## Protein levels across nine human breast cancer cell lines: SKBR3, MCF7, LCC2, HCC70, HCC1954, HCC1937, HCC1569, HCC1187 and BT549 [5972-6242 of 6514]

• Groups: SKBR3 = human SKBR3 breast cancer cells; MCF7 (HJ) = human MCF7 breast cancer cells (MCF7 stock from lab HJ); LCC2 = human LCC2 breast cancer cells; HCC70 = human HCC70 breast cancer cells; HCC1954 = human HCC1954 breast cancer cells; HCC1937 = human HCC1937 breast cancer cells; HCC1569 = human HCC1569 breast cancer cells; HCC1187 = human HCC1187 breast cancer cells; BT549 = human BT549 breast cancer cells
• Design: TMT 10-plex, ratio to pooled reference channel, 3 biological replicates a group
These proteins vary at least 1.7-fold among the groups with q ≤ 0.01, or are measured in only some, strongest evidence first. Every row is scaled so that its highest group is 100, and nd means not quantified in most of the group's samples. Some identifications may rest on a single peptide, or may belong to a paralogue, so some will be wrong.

symbol	protein name	SKBR3	MCF7 (HJ)	LCC2	HCC70	HCC1954	HCC1937	HCC1569	HCC1187	BT549
THRB	Thyroid hormone receptor beta	93	81	55	78	65	62	63	100	48
POTEF	POTE ankyrin domain family member F	59	82	55	76	100	80	61	82	90
MRPL52	Large ribosomal subunit protein mL52	100	71	94	66	74	55	65	67	60
ARL6IP6	ADP-ribosylation factor-like protein 6-interacting protein 6	53	76	65	100	56	71	83	87	79
DNPH1	5-hydroxymethyl-dUMP N-hydrolase	71	100	90	68	67	86	96	45	82
NRSN2	Neurensin-2	60	56	47	67	33	40	69	43	100
FGGY	FGGY carbohydrate kinase domain-containing protein	55	100	71	84	68	67	79	43	65
TMEM160	Transmembrane protein 160	100	52	41	53	52	44	42	43	63
FOXJ2	Forkhead box protein J2	93	77	80	99	93	100	87	53	69
PSMG4	Proteasome assembly chaperone 4	54	69	62	74	82	68	70	85	100
CDCA7	Cell division cycle-associated protein 7	48	43	52	63	100	93	83	66	75
LRP6	Low-density lipoprotein receptor-related protein 6	60	51	53	62	51	67	100	90	76
INSIG2	Insulin-induced gene 2 protein	57	53	86	95	94	100	52	66	64
ACOT1	Acyl-coenzyme A thioesterase 1	100	67	59	46	45	48	60	48	95
ASF1A	Histone chaperone ASF1A	62	72	83	68	77	59	51	100	72
PYCR1	Pyrroline-5-carboxylate reductase 1, mitochondrial	91	62	100	78	57	60	75	70	64
ZKSCAN8	Zinc finger protein with KRAB and SCAN domains 8	64	83	90	52	71	70	83	100	71
EIF4EBP2	Eukaryotic translation initiation factor 4E-binding protein 2	100	64	82	53	52	53	72	92	62
ASB8	Ankyrin repeat and SOCS box protein 8	81	71	100	56	62	66	51	66	62
WRAP73	WD repeat-containing protein WRAP73	66	56	72	71	79	71	70	83	100
IFT140	Intraflagellar transport protein 140 homolog	67	100	91	73	57	64	89	74	94
SENP2	Sentrin-specific protease 2	81	55	61	70	78	100	96	56	58
TOMM40L	Mitochondrial import receptor subunit TOM40B	100	42	62	78	58	74	74	60	79
RAD9A	Cell cycle checkpoint control protein RAD9A	78	73	70	74	57	64	59	100	53
SLC49A4	Solute carrier family 49 member 4	56	73	56	93	63	71	86	66	100
NUDT6	Nucleoside diphosphate-linked moiety X motif 6	88	71	100	59	67	55	88	100	51
RLIM	E3 ubiquitin-protein ligase RLIM	65	61	58	76	81	73	85	100	92
MIF	Macrophage migration inhibitory factor	74	74	92	68	67	58	100	56	59
WHR1	Winged helix repair factor 1	45	70	81	84	73	69	52	100	58
PITX1	Pituitary homeobox 1	70	48	47	100	71	88	67	77	63
HDHD3	Haloacid dehalogenase-like hydrolase domain-containing protein 3	91	100	70	94	82	76	73	84	55
PELI1	E3 ubiquitin-protein ligase pellino homolog 1	52	57	51	72	63	68	97	100	59
ZNF600	Zinc finger protein 600	100	65	60	72	60	83	66	60	55
SLF1	SMC5-SMC6 complex localization factor protein 1	90	89	100	55	68	87	61	81	54
S100B	Protein S100-B	38	33	33	34	38	44	100	40	54
CDC25B	M-phase inducer phosphatase 2	77	54	85	56	79	98	81	71	100
RYK	Tyrosine-protein kinase RYK	37	41	44	66	53	61	85	51	100
TSC22D4	TSC22 domain family protein 4	80	77	89	89	75	57	100	99	65
APH1A	Gamma-secretase subunit APH-1A	47	61	49	82	83	83	75	85	100
USF1	Upstream stimulatory factor 1	54	60	63	73	63	61	63	100	49
MOSPD2	Motile sperm domain-containing protein 2	60	86	79	83	88	78	100	57	94
STIL	SCL-interrupting locus protein	66	57	65	87	94	82	74	87	100
ELK1	ETS domain-containing protein Elk-1	64	76	83	52	83	65	100	69	96
CEPT1	Choline/ethanolaminephosphotransferase 1	57	61	56	100	67	87	56	56	56
GTPBP10	GTP-binding protein 10	100	54	67	54	61	58	70	62	59
PSRC1	Proline/serine-rich coiled-coil protein 1	56	65	84	80	73	100	89	57	88
GINS1	DNA replication complex GINS protein PSF1	52	81	91	65	97	93	100	74	85
ZBTB20	Zinc finger and BTB domain-containing protein 20	48	36	32	75	38	53	100	45	61
PLEKHO2	Pleckstrin homology domain-containing family O member 2	79	80	65	68	62	92	100	53	83
RAB11FIP3	Rab11 family-interacting protein 3	94	83	100	50	60	54	62	61	49
PLEKHG6	Pleckstrin homology domain-containing family G member 6	60	97	44	100	38	76	44	89	43
POLM	DNA-directed DNA/RNA polymerase mu	100	71	58	65	59	56	58	60	57
CERS4	Ceramide synthase 4	45	95	84	48	74	71	100	42	46
MAPK8	Mitogen-activated protein kinase 8	48	56	74	52	55	52	62	100	57
ARHGAP24	Rho GTPase-activating protein 24	69	100	53	87	66	44	54	70	85
FXYD3	FXYD domain-containing ion transport regulator 3	82	100	59	89	91	87	61	52	46
BLOC1S5	Biogenesis of lysosome-related organelles complex 1 subunit 5	58	92	100	61	70	63	64	79	52
MYLK	Myosin light chain kinase, smooth muscle	65	67	57	72	66	83	98	100	69
GYG1	Glycogenin-1	85	73	72	100	65	95	71	57	65
SLC22A23	Solute carrier family 22 member 23	68	62	50	83	68	46	49	53	100
PTPN21	Tyrosine-protein phosphatase non-receptor type 21	100	66	46	69	65	73	58	68	71
DUS4L	tRNA-dihydrouridine(20a/20b) synthase [NAD(P)+]-like	100	69	70	60	65	66	71	50	58
ENTPD4	Ectonucleoside triphosphate diphosphohydrolase 4	81	75	63	50	53	57	55	67	100
ATP2C2	Calcium-transporting ATPase type 2C member 2	92	87	100	78	61	83	43	45	49
PAIP2	Polyadenylate-binding protein-interacting protein 2	59	81	97	54	64	72	100	71	89
MAGEF1	Melanoma-associated antigen F1	77	73	76	68	72	100	67	53	44
RPAIN	RPA-interacting protein	64	100	75	56	35	48	48	75	98
TMEM161B	Transmembrane protein 161B	80	62	51	58	75	68	58	53	100
SRA1	Steroid receptor RNA activator 1	100	82	69	62	71	89	63	57	92
MTSS1	Protein MTSS 1	43	100	45	46	54	51	40	79	52
DEPDC7	DEP domain-containing protein 7	51	33	39	40	32	51	100	55	67
TBC1D17	TBC1 domain family member 17	100	73	71	83	57	74	59	70	54
CUSTOS	Protein CUSTOS	61	88	100	55	87	95	92	62	67
KIF7	Kinesin-like protein KIF7	40	44	47	53	44	100	57	47	54
BBS7	BBSome complex member BBS7	55	42	72	42	55	63	88	60	100
FLVCR1	Choline/ethanolamine transporter FLVCR1	75	50	57	68	100	77	67	100	66
GALNT18	Polypeptide N-acetylgalactosaminyltransferase 18	100	33	39	30	34	29	29	66	34
SURF4	surfeit 4	70	93	55	71	70	71	73	79	100
RNF31	E3 ubiquitin-protein ligase RNF31	100	66	69	84	59	79	53	63	62
DBNDD1	Dysbindin domain-containing protein 1	45	100	74	79	63	69	69	79	53
TMEM208	Transmembrane protein 208	50	71	61	86	72	77	72	71	100
TYSND1	Peroxisomal leader peptide-processing protease	100	61	65	66	56	56	68	85	76
TFDP1	Transcription factor Dp-1	73	60	63	59	76	89	51	100	79
ZNF7	Zinc finger protein 7	62	92	65	76	54	100	90	88	70
KDM7A	Lysine-specific demethylase 7A	100	58	48	62	66	41	60	67	57
SP3	Transcription factor Sp3	54	73	68	82	88	67	100	69	61
COX15	Heme A synthase COX15	53	76	71	73	56	59	84	63	100
GORASP1	Golgi reassembly-stacking protein 1	100	71	66	62	64	51	50	61	62
KRBA1	Protein KRBA1	100	36	50	44	49	49	87	52	54
ADCK1	AarF domain-containing protein kinase 1	75	98	100	70	58	73	64	53	58
PRRT3	Proline-rich transmembrane protein 3	86	100	96	39	39	35	38	41	77
FZD2	Frizzled-2	47	49	49	45	58	71	69	71	100
DUSP6	Dual specificity protein phosphatase 6	33	35	25	38	100	49	37	30	87
AHI1	Jouberin	47	59	61	59	55	59	54	60	100
IMMP1L	Mitochondrial inner membrane protease subunit 1	73	69	59	54	69	55	55	100	46
TULP3	Tubby-related protein 3	72	64	49	68	70	64	78	78	100
PCDHGB1	Protocadherin gamma-B1	43	81	44	100	42	76	46	56	78
CRAMP1	Protein cramped-like	57	99	100	92	73	73	86	83	75
SMIM20	Small integral membrane protein 20	50	67	100	77	76	71	97	66	76
CERS6	Ceramide synthase 6	68	61	100	60	65	55	52	59	52
AGAP1	Arf-GAP with GTPase, ANK repeat and PH domain-containing protein 1	97	95	86	91	77	50	100	85	70
DENND5A	DENN domain-containing protein 5A	72	57	54	58	59	63	80	89	100
PTRH1	Peptidyl-tRNA hydrolase	100	66	48	72	100	72	67	42	63
ARMC7	Armadillo repeat-containing protein 7	93	67	93	67	56	52	77	100	59
DVL3	Segment polarity protein dishevelled homolog DVL-3	61	60	49	82	89	100	84	79	64
UCK1	Uridine-cytidine kinase 1	59	100	61	70	55	59	62	79	68
LCORL	Ligand-dependent nuclear receptor corepressor-like protein	38	81	52	67	54	68	85	100	67
TAGLN3	Transgelin-3	38	35	34	100	54	56	49	49	45
FUT1	Galactoside alpha-(1,2)-fucosyltransferase 1	100	99	89	64	68	67	55	46	46
ANKRD54	Ankyrin repeat domain-containing protein 54	79	67	56	90	73	69	100	84	80
KATNBL1	KATNB1-like protein 1	81	69	66	80	100	79	53	95	76
DUSP22	Dual specificity protein phosphatase 22	40	78	52	67	58	73	45	100	54
MRPL54	Large ribosomal subunit protein mL54	100	76	88	56	81	61	74	72	75
TMEM147	BOS complex subunit TMEM147	67	48	47	58	67	65	91	58	100
TAF9	TAF9 RNA polymerase II, TATA box binding protein (TBP)-associated factor, 32kDa	66	73	71	52	65	69	68	72	100
MAD2L2	Mitotic spindle assembly checkpoint protein MAD2B	58	64	55	65	63	57	80	100	82
ENDOG	Endonuclease G, mitochondrial	69	100	78	59	85	71	52	67	82
NPHP3	Nephrocystin-3	76	88	57	63	78	74	100	73	98
SPATA2L	Spermatogenesis-associated protein 2-like protein	38	53	58	100	72	59	46	62	93
ALKBH1	Nucleic acid dioxygenase ALKBH1	68	75	100	58	66	74	57	61	69
TFDP2	Transcription factor Dp-2	55	62	60	80	31	53	100	59	56
RTN2	Reticulon-2	100	71	61	51	65	61	87	50	42
JTB	Protein JTB	80	91	77	71	79	57	60	63	100
ZDHHC3	Palmitoyltransferase ZDHHC3	73	69	53	80	73	100	55	68	73
APEX2	DNA-(apurinic or apyrimidinic site) endonuclease 2	76	69	73	63	83	67	56	77	100
FZD3	Frizzled-3	78	100	80	49	52	41	39	62	40
NUAK2	NUAK family SNF1-like kinase 2	70	57	63	50	47	61	54	93	100
LATS2	Serine/threonine-protein kinase LATS2	61	96	59	54	100	81	81	78	76
IGF2BP1	Insulin-like growth factor 2 mRNA-binding protein 1	46	53	43	55	100	61	66	68	59
NDUFAF6	NADH dehydrogenase (ubiquinone) complex I, assembly factor 6	47	67	65	79	79	60	100	61	69
ZNF267	Zinc finger protein 267	60	67	66	56	64	64	100	47	54
MAPK11	Mitogen-activated protein kinase 11	68	58	43	77	41	44	100	62	50
ALG14	UDP-N-acetylglucosamine transferase subunit ALG14	100	55	70	75	68	73	68	70	82
XPA	DNA repair protein complementing XP-A cells	65	85	60	69	56	100	60	73	73
ZNF430	Zinc finger protein 430	50	98	100	70	81	74	76	82	53
TYW3	tRNA wybutosine-synthesizing protein 3 homolog	66	57	74	60	65	65	53	59	100
CDC45	Cell division control protein 45 homolog	57	73	100	68	83	85	83	67	64
ARAP2	Arf-GAP with Rho-GAP domain, ANK repeat and PH domain-containing protein 2	73	63	61	85	100	95	53	75	50
SIPA1L2	Signal-induced proliferation-associated 1-like protein 2	60	73	53	96	62	64	100	54	74
CNTROB	Centrobin	78	70	69	57	85	92	74	81	100
ATF7	Cyclic AMP-dependent transcription factor ATF-7	69	79	87	80	54	68	100	83	73
MIER3	Mesoderm induction early response protein 3	54	80	76	56	55	53	100	91	65
PIGX	GPI alpha-1,4-mannosyltransferase I, stabilizing subunit	49	88	75	96	80	100	70	54	50
TMEM260	Protein O-mannosyl-transferase TMEM260	67	68	100	73	54	66	54	73	61
ZNF839	Zinc finger protein 839	51	55	100	61	57	63	53	80	68
TTLL5	Tubulin polyglutamylase TTLL5	78	89	100	68	68	89	57	95	86
CFAP418	Cilia- and flagella-associated protein 418	54	76	74	86	97	100	91	73	69
COMMD8	COMM domain-containing protein 8	86	100	96	90	91	86	84	57	92
CREB3L2	Cyclic AMP-responsive element-binding protein 3-like protein 2	85	66	51	75	79	58	100	77	56
TOR3A	Torsin-3A	81	92	100	82	78	68	68	76	52
DGKH	Diacylglycerol kinase eta	54	69	73	85	84	70	61	100	89
MAZ	Myc-associated zinc finger protein	63	100	83	97	59	57	73	88	66
PIGM	GPI alpha-1,4-mannosyltransferase I, catalytic subunit	55	77	71	90	82	100	68	51	56
NANP	N-acylneuraminate-9-phosphatase	67	78	78	59	53	70	100	81	79
FRMD4B	FERM domain-containing protein 4B	92	56	59	100	77	82	56	76	50
CDKN2D	Cyclin-dependent kinase 4 inhibitor D	40	43	41	100	84	82	68	79	83
ZNF552	Zinc finger protein 552	100	59	86	64	79	91	50	61	52
OGFOD3	2-oxoglutarate and iron-dependent oxygenase domain-containing protein 3	74	70	54	82	75	63	100	62	79
URM1	Ubiquitin-related modifier 1	100	93	61	56	60	71	53	63	98
TMEM120B	Transmembrane protein 120B	59	100	53	63	67	87	96	66	68
PCOLCE	Procollagen C-endopeptidase enhancer 1	38	55	47	60	50	78	79	73	100
TREX1	Three-prime repair exonuclease 1	78	60	43	91	77	100	73	47	87
CES2	Cocaine esterase	53	69	57	80	91	95	100	71	92
MRPL32	Large ribosomal subunit protein bL32m	100	65	66	60	58	50	70	68	64
ZNF16	Zinc finger protein 16	48	65	72	68	61	88	64	100	68
ZNF830	Zinc finger protein 830	53	53	60	66	73	60	100	73	68
IFNAR2	Interferon alpha/beta receptor 2	59	58	51	77	63	65	66	70	100
SLC12A8	Solute carrier family 12 member 8	40	32	45	100	35	54	39	54	40
OLFML2A	Olfactomedin-like protein 2A	42	48	38	41	47	100	66	50	79
FAM109B	family with sequence similarity 109, member B	49	55	66	100	44	70	87	43	57
MTRES1	Mitochondrial transcription rescue factor 1	85	100	84	67	66	54	55	81	88
GNA15	Guanine nucleotide-binding protein subunit alpha-15	50	55	52	100	97	97	61	78	58
DCBLD1	Discoidin, CUB and LCCL domain-containing protein 1	45	56	53	71	100	63	58	55	84
TMEM9B	Transmembrane protein 9B	100	54	57	65	71	68	71	69	82
ANGEL1	Protein angel homolog 1	63	100	78	66	62	73	79	54	70
HEXD	Hexosaminidase D	43	100	62	67	49	53	46	50	40
ELL3	RNA polymerase II elongation factor ELL3	100	33	57	32	40	35	24	55	23
DCAF16	DDB1- and CUL4-associated factor 16	57	92	85	73	92	100	77	94	98
PBX1	Pre-B-cell leukemia transcription factor 1	98	98	77	77	64	61	100	55	68
NMRK1	Nicotinamide riboside kinase 1	52	64	73	100	70	93	70	68	55
ITPRIPL2	Inositol 1,4,5-trisphosphate receptor-interacting protein-like 2	81	57	69	100	65	67	63	61	88
MMADHC	Cobalamin trafficking protein CblD	57	81	75	73	96	100	69	58	62
FGD1	FYVE, RhoGEF and PH domain-containing protein 1	57	58	75	60	56	61	85	100	76
MAN2C1	Alpha-mannosidase 2C1	100	99	81	78	67	87	79	60	57
TRMO	tRNA (adenine(37)-N6)-methyltransferase	94	71	85	64	74	100	52	59	68
TSTD2	Thiosulfate sulfurtransferase/rhodanese-like domain-containing protein 2	66	98	100	58	66	63	55	76	57
GNB5	Guanine nucleotide-binding protein subunit beta-5	47	93	86	98	100	85	77	66	82
MPV17	Mitochondrial inner membrane protein Mpv17	74	100	67	78	49	62	87	53	52
CEP120	Centrosomal protein of 120 kDa	62	75	62	70	68	56	69	60	100
TET3	Methylcytosine dioxygenase TET3	63	79	100	46	66	56	42	63	44
METRN	Meteorin	53	64	59	62	47	47	100	42	47
CRB3	Protein crumbs homolog 3	79	64	67	86	72	85	46	100	51
NR1D2	Nuclear receptor subfamily 1 group D member 2	71	72	94	63	65	78	77	100	47
NR4A1	Nuclear receptor subfamily 4immunitygroup A member 1	100	47	54	44	40	61	61	43	49
YIPF2	Protein YIPF2	51	57	40	100	54	59	61	66	55
NXPE3	NXPE family member 3	33	32	85	57	37	50	67	38	100
RNF139	E3 ubiquitin-protein ligase RNF139	86	79	100	58	69	65	67	54	78
DGKD	Diacylglycerol kinase delta	100	60	57	70	76	74	60	85	68
MICB	MHC class I polypeptide-related sequence B	42	68	35	57	100	48	43	40	89
KLF3	Krueppel-like factor 3	61	97	54	90	100	84	74	79	76
NTAN1	Protein N-terminal asparagine amidohydrolase	53	83	67	83	58	59	78	100	83
NICOL1	NELL2-interacting cell ontogeny regulator 1	58	49	55	53	55	63	84	84	100
HIKESHI	Protein Hikeshi	70	99	96	57	72	78	100	78	61
GON7	EKC/KEOPS complex subunit GON7	81	81	100	74	76	67	50	71	71
ZNF93	Zinc finger protein 93	45	83	62	53	59	55	58	100	75
RET	Proto-oncogene tyrosine-protein kinase receptor Ret	33	95	100	34	40	39	37	37	42
PLAAT3	Phospholipase A and acyltransferase 3	58	100	50	88	56	77	42	70	45
RBM23	Probable RNA-binding protein 23	65	90	100	73	76	69	57	57	54
ZBTB43	Zinc finger and BTB domain-containing protein 43	78	74	72	60	75	82	58	100	89
RYBP	RING1 and YY1-binding protein	100	75	87	54	95	58	80	63	62
PSMG3	Proteasome assembly chaperone 3	57	88	67	97	100	68	66	81	89
FILIP1L	Filamin A-interacting protein 1-like	28	100	27	33	25	28	32	34	38
G2E3	G2/M phase-specific E3 ubiquitin-protein ligase	67	69	100	63	93	67	63	61	53
CARMIL2	Capping protein, Arp2/3 and myosin-I linker protein 2	41	57	49	51	47	79	58	61	100
GABPB2	GA-binding protein subunit beta-2	47	64	46	63	53	40	54	100	43
PEX2	Peroxisome biogenesis factor 2	86	68	100	51	61	84	74	51	54
ZNF584	Zinc finger protein 584	77	69	100	76	63	92	48	59	73
EAF1	ELL-associated factor 1	80	78	100	82	83	74	76	80	58
KLHL28	Kelch-like protein 28	66	72	100	59	56	61	48	60	64
LTBR	Tumor necrosis factor receptor superfamily member 3	55	82	46	75	88	74	89	81	100
NABP2	SOSS complex subunit B1	82	93	100	71	73	58	73	81	58
ENKD1	Enkurin domain-containing protein 1	43	59	50	100	71	75	40	46	79
NDUFC2	NADH dehydrogenase [ubiquinone] 1 subunit C2	100	64	76	59	66	57	74	69	66
DENND4B	DENN domain-containing protein 4B	100	59	80	75	99	51	78	84	54
TMEM181	Transmembrane protein 181	84	79	56	84	73	72	75	74	100
FAAP20	Fanconi anemia core complex-associated protein 20	47	81	74	100	71	77	60	63	69
ARHGAP11A	Rho GTPase-activating protein 11A	68	56	70	66	100	81	71	62	77
CCDC85C	Coiled-coil domain-containing protein 85C	58	100	78	83	79	93	61	90	57
KMT5A	N-lysine methyltransferase KMT5A	50	91	89	79	82	62	66	76	100
PEX13	Peroxisomal membrane protein PEX13	71	100	66	69	81	70	65	57	63
HILPDA	Hypoxia-inducible lipid droplet-associated protein	63	36	65	38	55	49	84	100	46
RNF149	E3 ubiquitin-protein ligase RNF149	57	61	66	64	76	70	77	58	100
E4F1	Transcription factor E4F1	70	79	100	56	63	53	62	64	53
CTDNEP1	CTD nuclear envelope phosphatase 1	59	56	56	71	71	72	64	66	100
R3HCC1	R3H and coiled-coil domain-containing protein 1	81	72	78	50	71	71	65	82	100
MCPH1	Microcephalin	59	58	65	51	62	71	81	76	100
TCTN2	Tectonic-2	51	100	87	62	64	84	93	56	94
NOPCHAP1	NOP protein chaperone 1	79	71	100	57	73	74	61	74	60
ZNF696	Zinc finger protein 696	60	55	55	59	61	88	100	73	83
LMBR1	Limb region 1 protein homolog	58	87	40	66	67	66	69	55	100
LRRCC1	Leucine-rich repeat and coiled-coil domain-containing protein 1	40	40	42	46	30	39	45	100	57
BAK1	Bcl-2 homologous antagonist/killer	100	64	74	65	76	75	57	90	67
GXYLT1	Glucoside xylosyltransferase 1	58	58	73	57	100	56	45	72	71
MEA1	Male-enhanced antigen 1	56	75	100	47	73	91	60	54	83
SCNN1A	Epithelial sodium channel subunit alpha	70	54	67	48	100	72	59	47	45
PIGL	N-acetylglucosaminyl-phosphatidylinositol de-N-acetylase	28	100	34	44	40	38	46	32	81
ZDHHC18	Palmitoyltransferase ZDHHC18	52	74	63	60	87	53	82	66	100
NUDT18	nudix (nucleoside diphosphate linked moiety X)-type motif 18	59	100	79	58	52	61	75	57	92
TMEM94	Transmembrane protein 94	100	51	87	75	58	56	73	91	72
MICA	MHC class I polypeptide-related sequence A	51	70	66	53	86	75	50	73	100
THAP7	THAP domain-containing protein 7	49	61	81	68	100	75	67	55	66
NTN1	Netrin-1	62	57	43	52	47	78	75	65	100
COMMD6	COMM domain-containing protein 6	87	100	93	92	87	87	77	56	91
CERS5	Ceramide synthase 5	64	81	76	58	63	69	49	60	100
B3GALNT1	UDP-GalNAc:beta-1,3-N-acetylgalactosaminyltransferase 1	53	100	88	60	54	68	83	53	55
ZCCHC9	Zinc finger CCHC domain-containing protein 9	78	77	74	54	80	65	100	67	77
FBXO45	F-box/SPRY domain-containing protein 1	100	57	69	76	66	96	72	66	71
SIAH2	E3 ubiquitin-protein ligase SIAH2	44	63	100	58	52	68	48	67	57
ZNF597	Zinc finger protein 597	51	64	39	47	52	32	100	41	47
ZNF76	Zinc finger protein 76	58	86	68	59	58	69	61	100	47
AKR7A3	Aldo-keto reductase family 7 member A3	100	45	39	45	46	44	49	43	56
TAF1B	TATA box-binding protein-associated factor RNA polymerase I subunit B	95	81	83	55	90	79	77	100	67
FBXO44	F-box only protein 44	60	65	56	90	69	88	100	78	82
ZNF787	Zinc finger protein 787	53	64	55	100	52	59	78	74	70
PPRC1	Peroxisome proliferator-activated receptor gamma coactivator-related protein 1	70	56	76	71	91	83	80	76	100
CXCL16	C-X-C motif chemokine 16	51	73	97	82	95	100	64	93	48
WEE1	Wee1-like protein kinase	82	63	90	58	71	65	69	100	73
IL1A	Interleukin-1 alpha	50	40	41	66	57	89	49	53	100
SCMH1	Polycomb protein SCMH1	62	60	54	79	60	52	100	91	79
PXK	PX domain-containing protein kinase-like protein	73	59	64	77	66	57	84	64	100
NUDT16L1	Tudor-interacting repair regulator protein	91	92	100	76	68	67	92	77	56